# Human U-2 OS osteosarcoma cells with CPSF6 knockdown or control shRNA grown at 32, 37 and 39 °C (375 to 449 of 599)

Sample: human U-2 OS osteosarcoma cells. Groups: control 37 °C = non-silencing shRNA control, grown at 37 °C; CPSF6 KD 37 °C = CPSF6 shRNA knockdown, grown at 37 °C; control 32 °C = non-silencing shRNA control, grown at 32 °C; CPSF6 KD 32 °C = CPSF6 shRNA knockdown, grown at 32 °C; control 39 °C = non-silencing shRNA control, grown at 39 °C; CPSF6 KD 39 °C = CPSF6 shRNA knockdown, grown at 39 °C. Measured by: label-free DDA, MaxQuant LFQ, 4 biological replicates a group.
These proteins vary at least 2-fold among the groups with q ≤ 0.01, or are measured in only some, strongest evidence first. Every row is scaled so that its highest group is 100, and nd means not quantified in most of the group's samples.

• OCLN, Occludin [Q16625] | control 37 °C = 58, CPSF6 KD 37 °C = 100, control 32 °C = 48, CPSF6 KD 32 °C = 58, control 39 °C = 64, CPSF6 KD 39 °C = 91
• TMPO, Lamina-associated polypeptide 2, isoform alpha [P42166] | control 37 °C = 74, CPSF6 KD 37 °C = 67, control 32 °C = 98, CPSF6 KD 32 °C = 100, control 39 °C = 69, CPSF6 KD 39 °C = 50
• LPIN1, Phosphatidate phosphatase LPIN1 [Q14693] | control 37 °C = 42, CPSF6 KD 37 °C = 87, control 32 °C = 47, CPSF6 KD 32 °C = 98, control 39 °C = 43, CPSF6 KD 39 °C = 100
• PTPRF, Receptor-type tyrosine-protein phosphatase F [P10586] | control 37 °C = 56, CPSF6 KD 37 °C = 91, control 32 °C = 79, CPSF6 KD 32 °C = 100, control 39 °C = 47, CPSF6 KD 39 °C = 88
• ADD1, Alpha-adducin [P35611] | control 37 °C = 97, CPSF6 KD 37 °C = 63, control 32 °C = 61, CPSF6 KD 32 °C = 48, control 39 °C = 100, CPSF6 KD 39 °C = 71
• MTMR12, Myotubularin-related protein 12 [Q9C0I1] | control 37 °C = 49, CPSF6 KD 37 °C = 96, control 32 °C = 46, CPSF6 KD 32 °C = 78, control 39 °C = 39, CPSF6 KD 39 °C = 100
• MEMO1, Protein MEMO1 [Q9Y316] | control 37 °C = 72, CPSF6 KD 37 °C = 58, control 32 °C = 56, CPSF6 KD 32 °C = 44, control 39 °C = 100, CPSF6 KD 39 °C = 65
• PKN2, Serine/threonine-protein kinase N2 [Q16513] | control 37 °C = 100, CPSF6 KD 37 °C = 58, control 32 °C = 78, CPSF6 KD 32 °C = 44, control 39 °C = 95, CPSF6 KD 39 °C = 54
• HIKESHI, Protein Hikeshi [Q53FT3] | control 37 °C = 69, CPSF6 KD 37 °C = 60, control 32 °C = 50, CPSF6 KD 32 °C = 40, control 39 °C = 100, CPSF6 KD 39 °C = 80
• ALDH1L2, Mitochondrial 10-formyltetrahydrofolate dehydrogenase [Q3SY69] | control 37 °C = 53, CPSF6 KD 37 °C = 100, control 32 °C = 53, CPSF6 KD 32 °C = 64, control 39 °C = 41, CPSF6 KD 39 °C = 77
• CORO1B, Coronin-1B [Q9BR76] | control 37 °C = 93, CPSF6 KD 37 °C = 49, control 32 °C = 69, CPSF6 KD 32 °C = 44, control 39 °C = 100, CPSF6 KD 39 °C = 60
• VIRMA, Protein virilizer homolog [Q69YN4] | control 37 °C = 66, CPSF6 KD 37 °C = 81, control 32 °C = 76, CPSF6 KD 32 °C = 100, control 39 °C = 47, CPSF6 KD 39 °C = 74
• ACSL4, Long-chain-fatty-acid--CoA ligase 4 [O60488] | control 37 °C = 47, CPSF6 KD 37 °C = 78, control 32 °C = 63, CPSF6 KD 32 °C = 100, control 39 °C = 46, CPSF6 KD 39 °C = 69
• VTI1A, Vesicle transport through interaction with t-SNAREs homolog 1A [Q96AJ9] | control 37 °C = 48, CPSF6 KD 37 °C = 69, control 32 °C = 51, CPSF6 KD 32 °C = 100, control 39 °C = 39, CPSF6 KD 39 °C = 59
• TPM1, Tropomyosin alpha-1 chain [P09493] | control 37 °C = 92, CPSF6 KD 37 °C = 79, control 32 °C = 68, CPSF6 KD 32 °C = 48, control 39 °C = 100, CPSF6 KD 39 °C = 87
• ARL8B, ADP-ribosylation factor-like protein 8B [Q9NVJ2] | control 37 °C = 62, CPSF6 KD 37 °C = 88, control 32 °C = 49, CPSF6 KD 32 °C = 74, control 39 °C = 72, CPSF6 KD 39 °C = 100
• KNTC1, Kinetochore-associated protein 1 [P50748] | control 37 °C = 100, CPSF6 KD 37 °C = 54, control 32 °C = 85, CPSF6 KD 32 °C = 63, control 39 °C = 81, CPSF6 KD 39 °C = 45
• DNAJC1, DnaJ homolog subfamily C member 1 [Q96KC8] | control 37 °C = 60, CPSF6 KD 37 °C = 86, control 32 °C = 47, CPSF6 KD 32 °C = 58, control 39 °C = 63, CPSF6 KD 39 °C = 100
• HLTF, Helicase-like transcription factor [Q14527] | control 37 °C = 60, CPSF6 KD 37 °C = 94, control 32 °C = 64, CPSF6 KD 32 °C = 100, control 39 °C = 47, CPSF6 KD 39 °C = 85
• CLEC11A, C-type lectin domain family 11 member A [Q9Y240] | control 37 °C = 60, CPSF6 KD 37 °C = 89, control 32 °C = 37, CPSF6 KD 32 °C = 48, control 39 °C = 71, CPSF6 KD 39 °C = 100
• SDSL, Serine dehydratase-like [Q96GA7] | control 37 °C = 81, CPSF6 KD 37 °C = 74, control 32 °C = 47, CPSF6 KD 32 °C = 49, control 39 °C = 100, CPSF6 KD 39 °C = 92
• IFITM3/IFITM2/IFITM1, Interferon-induced transmembrane protein 3 [Q01628] | control 37 °C = 58, CPSF6 KD 37 °C = 56, control 32 °C = 100, CPSF6 KD 32 °C = 74, control 39 °C = 54, CPSF6 KD 39 °C = 43
• LGALSL, Galectin-related protein [Q3ZCW2] | control 37 °C = 45, CPSF6 KD 37 °C = 78, control 32 °C = 69, CPSF6 KD 32 °C = 100, control 39 °C = 52, CPSF6 KD 39 °C = 72
• CCDC43, Coiled-coil domain-containing protein 43 [Q96MW1] | control 37 °C = 39, CPSF6 KD 37 °C = 23, control 32 °C = 35, CPSF6 KD 32 °C = 33, control 39 °C = 100, CPSF6 KD 39 °C = nd
• TRADD, Tumor necrosis factor receptor type 1-associated DEATH domain protein [Q15628] | control 37 °C = 98, CPSF6 KD 37 °C = 66, control 32 °C = 54, CPSF6 KD 32 °C = 42, control 39 °C = 100, CPSF6 KD 39 °C = 63
• PEX11B, Peroxisomal membrane protein 11B [O96011] | control 37 °C = 99, CPSF6 KD 37 °C = 51, control 32 °C = 80, CPSF6 KD 32 °C = 59, control 39 °C = 100, CPSF6 KD 39 °C = 50
• CHID1, Chitinase domain-containing protein 1 [Q9BWS9] | control 37 °C = 83, CPSF6 KD 37 °C = 89, control 32 °C = 44, CPSF6 KD 32 °C = 57, control 39 °C = 93, CPSF6 KD 39 °C = 100
• KIF20A, Kinesin-like protein KIF20A [O95235] | control 37 °C = 31, CPSF6 KD 37 °C = 37, control 32 °C = nd, CPSF6 KD 32 °C = 100, control 39 °C = nd, CPSF6 KD 39 °C = nd
• ADPGK, ADP-dependent glucokinase [Q9BRR6] | control 37 °C = 100, CPSF6 KD 37 °C = 73, control 32 °C = 58, CPSF6 KD 32 °C = 50, control 39 °C = 98, CPSF6 KD 39 °C = 77
• GOLIM4, Golgi integral membrane protein 4 [O00461] | control 37 °C = 57, CPSF6 KD 37 °C = 100, control 32 °C = 51, CPSF6 KD 32 °C = 76, control 39 °C = 50, CPSF6 KD 39 °C = 97
• ATAD2, ATPase family AAA domain-containing protein 2 [Q6PL18] | control 37 °C = 64, CPSF6 KD 37 °C = 72, control 32 °C = 48, CPSF6 KD 32 °C = 100, control 39 °C = 57, CPSF6 KD 39 °C = 66
• NDUFV1, NADH dehydrogenase [ubiquinone] flavoprotein 1, mitochondrial [P49821] | control 37 °C = 100, CPSF6 KD 37 °C = 77, control 32 °C = 58, CPSF6 KD 32 °C = 48, control 39 °C = 81, CPSF6 KD 39 °C = 77
• DNAJC2, DnaJ homolog subfamily C member 2 [Q99543] | control 37 °C = 47, CPSF6 KD 37 °C = 68, control 32 °C = 73, CPSF6 KD 32 °C = 100, control 39 °C = 47, CPSF6 KD 39 °C = 63
• ATAD1, Outer mitochondrial transmembrane helix translocase [Q8NBU5] | control 37 °C = 55, CPSF6 KD 37 °C = 84, control 32 °C = 60, CPSF6 KD 32 °C = 100, control 39 °C = 47, CPSF6 KD 39 °C = 84
• RFK, Riboflavin kinase [Q969G6] | control 37 °C = 89, CPSF6 KD 37 °C = 53, control 32 °C = 65, CPSF6 KD 32 °C = 45, control 39 °C = 100, CPSF6 KD 39 °C = 47
• VPS13C, Intermembrane lipid transfer protein VPS13C [Q709C8] | control 37 °C = 100, CPSF6 KD 37 °C = 85, control 32 °C = 64, CPSF6 KD 32 °C = 48, control 39 °C = 82, CPSF6 KD 39 °C = 87
• DPY19L1, Protein C-mannosyl-transferase DPY19L1 [Q2PZI1] | control 37 °C = 91, CPSF6 KD 37 °C = 100, control 32 °C = 43, CPSF6 KD 32 °C = 53, control 39 °C = 82, CPSF6 KD 39 °C = 93
• LARP4, La-related protein 4 [Q71RC2] | control 37 °C = 100, CPSF6 KD 37 °C = 49, control 32 °C = 78, CPSF6 KD 32 °C = 57, control 39 °C = 89, CPSF6 KD 39 °C = 48
• RAD18, E3 ubiquitin-protein ligase RAD18 [Q9NS91] | control 37 °C = 39, CPSF6 KD 37 °C = 49, control 32 °C = 69, CPSF6 KD 32 °C = 100, control 39 °C = nd, CPSF6 KD 39 °C = 38
• SYNE2, Nesprin-2 [Q8WXH0] | control 37 °C = 100, CPSF6 KD 37 °C = 60, control 32 °C = 53, CPSF6 KD 32 °C = 33, control 39 °C = 74, CPSF6 KD 39 °C = 58
• HMGCL, Hydroxymethylglutaryl-CoA lyase, mitochondrial [P35914] | control 37 °C = 91, CPSF6 KD 37 °C = 80, control 32 °C = 55, CPSF6 KD 32 °C = 45, control 39 °C = 100, CPSF6 KD 39 °C = 75
• TICAM2/TMED7, TIR domain-containing adapter molecule 2 [Q86XR7] | control 37 °C = 81, CPSF6 KD 37 °C = 56, control 32 °C = 67, CPSF6 KD 32 °C = 47, control 39 °C = 100, CPSF6 KD 39 °C = 61
• PRMT3, Protein arginine N-methyltransferase 3 [O60678] | control 37 °C = 45, CPSF6 KD 37 °C = 70, control 32 °C = 71, CPSF6 KD 32 °C = 100, control 39 °C = 39, CPSF6 KD 39 °C = 56
• FANCD2, Fanconi anemia group D2 protein [Q9BXW9] | control 37 °C = 61, CPSF6 KD 37 °C = 49, control 32 °C = 60, CPSF6 KD 32 °C = 100, control 39 °C = 35, CPSF6 KD 39 °C = 35
• CYP51A1, Lanosterol 14-alpha demethylase [Q16850] | control 37 °C = 42, CPSF6 KD 37 °C = 41, control 32 °C = 100, CPSF6 KD 32 °C = 75, control 39 °C = 37, CPSF6 KD 39 °C = 50
• EHD3, EH domain-containing protein 3 [Q9NZN3] | control 37 °C = 83, CPSF6 KD 37 °C = 74, control 32 °C = 62, CPSF6 KD 32 °C = 44, control 39 °C = 85, CPSF6 KD 39 °C = 100
• CREG1, Protein CREG1 [O75629] | control 37 °C = 80, CPSF6 KD 37 °C = 40, control 32 °C = 40, CPSF6 KD 32 °C = 27, control 39 °C = 100, CPSF6 KD 39 °C = 41
• POLRMT, DNA-directed RNA polymerase, mitochondrial [O00411] | control 37 °C = 55, CPSF6 KD 37 °C = 99, control 32 °C = 60, CPSF6 KD 32 °C = 100, control 39 °C = 47, CPSF6 KD 39 °C = 100
• TMED3, Transmembrane emp24 domain-containing protein 3 [Q9Y3Q3] | control 37 °C = 48, CPSF6 KD 37 °C = 83, control 32 °C = 45, CPSF6 KD 32 °C = 66, control 39 °C = 47, CPSF6 KD 39 °C = 100
• L1CAM, Neural cell adhesion molecule L1 [P32004] | control 37 °C = 100, CPSF6 KD 37 °C = 51, control 32 °C = 84, CPSF6 KD 32 °C = 54, control 39 °C = 82, CPSF6 KD 39 °C = 49
• CTSB, Cathepsin B [P07858] | control 37 °C = 91, CPSF6 KD 37 °C = 77, control 32 °C = 49, CPSF6 KD 32 °C = 43, control 39 °C = 100, CPSF6 KD 39 °C = 73
• ALG1, Chitobiosyldiphosphodolichol beta-mannosyltransferase [Q9BT22] | control 37 °C = 63, CPSF6 KD 37 °C = 52, control 32 °C = 89, CPSF6 KD 32 °C = 100, control 39 °C = 54, CPSF6 KD 39 °C = 50
• GTPBP1, GTP-binding protein 1 [O00178] | control 37 °C = 56, CPSF6 KD 37 °C = 79, control 32 °C = 67, CPSF6 KD 32 °C = 100, control 39 °C = 48, CPSF6 KD 39 °C = 72
• SHCBP1, SHC SH2 domain-binding protein 1 [Q8NEM2] | control 37 °C = 46, CPSF6 KD 37 °C = 40, control 32 °C = 33, CPSF6 KD 32 °C = 100, control 39 °C = 45, CPSF6 KD 39 °C = nd
• ZC3HAV1L, Zinc finger CCCH-type antiviral protein 1-like [Q96H79] | control 37 °C = 89, CPSF6 KD 37 °C = 36, control 32 °C = 72, CPSF6 KD 32 °C = 45, control 39 °C = 100, CPSF6 KD 39 °C = nd
• SEC24A, Protein transport protein Sec24A [O95486] | control 37 °C = 60, CPSF6 KD 37 °C = 97, control 32 °C = 61, CPSF6 KD 32 °C = 92, control 39 °C = 49, CPSF6 KD 39 °C = 100
• MFGE8, Lactadherin [Q08431] | control 37 °C = 86, CPSF6 KD 37 °C = 78, control 32 °C = 43, CPSF6 KD 32 °C = 51, control 39 °C = 100, CPSF6 KD 39 °C = 86
• TP53BP1, TP53-binding protein 1 [Q12888] | control 37 °C = 100, CPSF6 KD 37 °C = 85, control 32 °C = 61, CPSF6 KD 32 °C = 46, control 39 °C = 91, CPSF6 KD 39 °C = 96
• GALE, UDP-glucose 4-epimerase [Q14376] | control 37 °C = 83, CPSF6 KD 37 °C = 66, control 32 °C = 52, CPSF6 KD 32 °C = 49, control 39 °C = 100, CPSF6 KD 39 °C = 68
• SVIL, Supervillin [O95425] | control 37 °C = 100, CPSF6 KD 37 °C = 55, control 32 °C = 41, CPSF6 KD 32 °C = 37, control 39 °C = 85, CPSF6 KD 39 °C = 65
• GNL3, Guanine nucleotide-binding protein-like 3 [Q9BVP2] | control 37 °C = 56, CPSF6 KD 37 °C = 77, control 32 °C = 94, CPSF6 KD 32 °C = 100, control 39 °C = 50, CPSF6 KD 39 °C = 69
• PISD, Phosphatidylserine decarboxylase proenzyme, mitochondrial [Q9UG56] | control 37 °C = 54, CPSF6 KD 37 °C = 65, control 32 °C = 100, CPSF6 KD 32 °C = 99, control 39 °C = 47, CPSF6 KD 39 °C = 54
• RPRD1A, Regulation of nuclear pre-mRNA domain-containing protein 1A [Q96P16] | control 37 °C = 100, CPSF6 KD 37 °C = nd, control 32 °C = 79, CPSF6 KD 32 °C = 43, control 39 °C = 79, CPSF6 KD 39 °C = nd
• USP28, Ubiquitin carboxyl-terminal hydrolase 28 [Q96RU2] | control 37 °C = 100, CPSF6 KD 37 °C = 80, control 32 °C = 55, CPSF6 KD 32 °C = 40, control 39 °C = 82, CPSF6 KD 39 °C = 98
• RAB23, Ras-related protein Rab-23 [Q9ULC3] | control 37 °C = 100, CPSF6 KD 37 °C = 59, control 32 °C = 79, CPSF6 KD 32 °C = 46, control 39 °C = 95, CPSF6 KD 39 °C = 70
• MARCKSL1, MARCKS-related protein [P49006] | control 37 °C = 89, CPSF6 KD 37 °C = 55, control 32 °C = 100, CPSF6 KD 32 °C = 77, control 39 °C = 91, CPSF6 KD 39 °C = 42
• RASA2, Ras GTPase-activating protein 2 [Q15283] | control 37 °C = 43, CPSF6 KD 37 °C = 98, control 32 °C = 48, CPSF6 KD 32 °C = 100, control 39 °C = nd, CPSF6 KD 39 °C = 99
• SUN1, SUN domain-containing protein 1 [O94901] | control 37 °C = 100, CPSF6 KD 37 °C = 76, control 32 °C = 79, CPSF6 KD 32 °C = 46, control 39 °C = 86, CPSF6 KD 39 °C = 79
• SUGP2, SURP and G-patch domain-containing protein 2 [Q8IX01] | control 37 °C = 90, CPSF6 KD 37 °C = 96, control 32 °C = 39, CPSF6 KD 32 °C = 62, control 39 °C = 82, CPSF6 KD 39 °C = 100
• UFC1, Ubiquitin-fold modifier-conjugating enzyme 1 [Q9Y3C8] | control 37 °C = 100, CPSF6 KD 37 °C = 46, control 32 °C = 81, CPSF6 KD 32 °C = 62, control 39 °C = 96, CPSF6 KD 39 °C = 41
• MLLT11, Protein AF1q [Q13015] | control 37 °C = 53, CPSF6 KD 37 °C = 46, control 32 °C = 100, CPSF6 KD 32 °C = 86, control 39 °C = 69, CPSF6 KD 39 °C = 51
• NT5C2, Cytosolic purine 5'-nucleotidase [P49902] | control 37 °C = 49, CPSF6 KD 37 °C = 100, control 32 °C = 59, CPSF6 KD 32 °C = 99, control 39 °C = 54, CPSF6 KD 39 °C = 96
• CRELD1, Protein disulfide isomerase CRELD1 [Q96HD1] | control 37 °C = 100, CPSF6 KD 37 °C = 77, control 32 °C = 46, CPSF6 KD 32 °C = 37, control 39 °C = 86, CPSF6 KD 39 °C = 81
• CHMP2B, Charged multivesicular body protein 2b [Q9UQN3] | control 37 °C = 58, CPSF6 KD 37 °C = 100, control 32 °C = 45, CPSF6 KD 32 °C = 57, control 39 °C = 46, CPSF6 KD 39 °C = 98
• ZWILCH, Protein zwilch homolog [Q9H900] | control 37 °C = 100, CPSF6 KD 37 °C = 55, control 32 °C = 99, CPSF6 KD 32 °C = 73, control 39 °C = 86, CPSF6 KD 39 °C = 45